Whole-cell proteome of wild-type and Cdc48-C115S Saccharomyces cerevisiae at 24 h and 48 h of culture

Baker's yeast cultures were grown in synthetic medium and harvested at 24 h, around entry into stationary phase, and at 48 h, in early stationary phase. Cdc48 (p97/VCP in mammals) is an AAA ATPase that extracts ubiquitinated proteins for proteasomal degradation, working through cofactors that bind its N-terminal domain. Cys115 sits in this cofactor-binding region and becomes reversibly oxidized as cells enter stationary phase. The C115S strain replaces this cysteine with serine, which removes the redox-sensitive thiol.

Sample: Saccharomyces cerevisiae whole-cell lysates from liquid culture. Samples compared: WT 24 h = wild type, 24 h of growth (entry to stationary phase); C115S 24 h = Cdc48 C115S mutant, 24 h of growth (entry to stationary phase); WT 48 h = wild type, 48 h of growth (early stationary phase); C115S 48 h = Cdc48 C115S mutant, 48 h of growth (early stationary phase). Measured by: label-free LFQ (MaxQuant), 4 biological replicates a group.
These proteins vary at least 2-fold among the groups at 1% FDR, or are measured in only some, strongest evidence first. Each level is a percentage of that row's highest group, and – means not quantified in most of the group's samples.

| symbol | WT 24 h | C115S 24 h | WT 48 h | C115S 48 h |
| --- | --- | --- | --- | --- |
| PCK1 | – | <1 | 33 | 100 |
| ICL1 | <1 | – | 62 | 100 |
| MLS1 | 6 | 1 | 90 | 100 |
| PDH1 | 7 | 5 | 70 | 100 |
| MDH2 | 11 | 14 | 100 | 93 |
| IDP2 | 8 | – | 73 | 100 |
| MDH1 | 41 | 23 | 100 | 47 |
| CIT1 | 29 | 15 | 100 | 67 |
| ACS1 | 14 | 12 | 75 | 100 |
| YNR034W-A | 99 | 21 | 100 | 28 |
| NDE1 | 29 | 26 | 100 | 74 |
| POT1 | 18 | – | 99 | 100 |
| AGX1 | 15 | 13 | 100 | 75 |
| SOD1 | 69 | 21 | 100 | 56 |
| NDI1 | 43 | 27 | 100 | 90 |
| MBR1 | 35 | 16 | 100 | 14 |
| YMR31 | 25 | 19 | 100 | 65 |
| OM45 | 46 | 28 | 100 | 93 |
| GDH3 | 47 | 19 | 100 | 68 |
| QCR7 | 30 | 17 | 100 | 46 |
| GUT2 | 18 | 21 | 100 | 68 |
| HSP12 | 49 | 15 | 100 | 39 |
| ACH1 | 31 | 21 | 100 | 61 |
| TKL2 | 61 | 15 | 100 | 50 |
| TAE1 | 100 | 64 | 62 | 16 |
| ZEO1 | 47 | 22 | 94 | 100 |
| IDH1 | 32 | 25 | 100 | 63 |
| ALD3 | 83 | 32 | 100 | 36 |
| GRX2 | 45 | 24 | 100 | 53 |
| SOL4 | 100 | 25 | 75 | 41 |
| HBT1 | 48 | 28 | 100 | 67 |
| GUT1 | 34 | 27 | 77 | 100 |
| ATP5 | 49 | 26 | 100 | 74 |
| SDH2 | 26 | 34 | 100 | 95 |
| CYT1 | 39 | 26 | 88 | 100 |
| CIT2 | 29 | 32 | 86 | 100 |
| RIM1 | 45 | 25 | 100 | 59 |
| TRX3 | 45 | 28 | 100 | 39 |
| GPP2 | 100 | 53 | 56 | 29 |
| GND2 | 84 | 37 | 100 | 28 |
| FOX2 | – | 31 | 100 | 97 |
| MCR1 | 48 | 29 | 100 | 72 |
| CTT1 | 72 | 31 | 100 | 39 |
| MIR1 | 43 | 30 | 100 | 76 |
| YNL208W | 100 | 29 | 56 | 23 |
| SDH1 | 32 | 31 | 89 | 100 |
| ODC1 | 32 | 35 | 77 | 100 |
| PYC1 | 38 | 51 | 81 | 100 |
| AHP1 | 100 | 41 | 100 | 45 |
| YPR127W | 88 | 38 | 100 | 50 |
| IDH2 | 48 | 36 | 100 | 72 |
| MIC60 | 48 | 36 | 100 | 69 |
| PGM2 | 100 | 41 | 96 | 40 |
| QCR2 | 53 | 38 | 96 | 100 |
| SOD2 | 68 | 33 | 100 | 63 |
| ATP4 | 46 | 39 | 100 | 89 |
| GPH1 | 100 | 58 | 66 | 42 |
| RSM7 | 49 | 40 | 95 | 100 |
| YMR090W | 88 | 46 | 100 | 48 |
| FUM1 | 48 | 48 | 100 | 80 |
| GAD1 | 100 | 44 | 92 | 52 |
| SNZ1 | 45 | 43 | 100 | 81 |
| SPF1 | 67 | 100 | 42 | 61 |
| YDL124W | 100 | 71 | 97 | 48 |
| IMD4 | 62 | 100 | 46 | 91 |
| ATP1 | 53 | 48 | 100 | 81 |
| ALD4 | 92 | 49 | 100 | 65 |
| YEF3 | 69 | 100 | 47 | 59 |

The most variable proteins are mostly enzymes of the glyoxylate cycle, gluconeogenesis and acetate use (PCK1, ICL1, MLS1, MDH2, IDP2, ACS1), which are low or not detected at 24 h and high at 48 h in both strains. This pattern fits the switch to respiratory, non-fermentable carbon metabolism after glucose runs out. Several mitochondrial TCA and respiratory proteins (CIT1, MDH1, NDI1, QCR7) and SOD1 are highest in wild-type cells at 48 h, with lower levels in the mutant.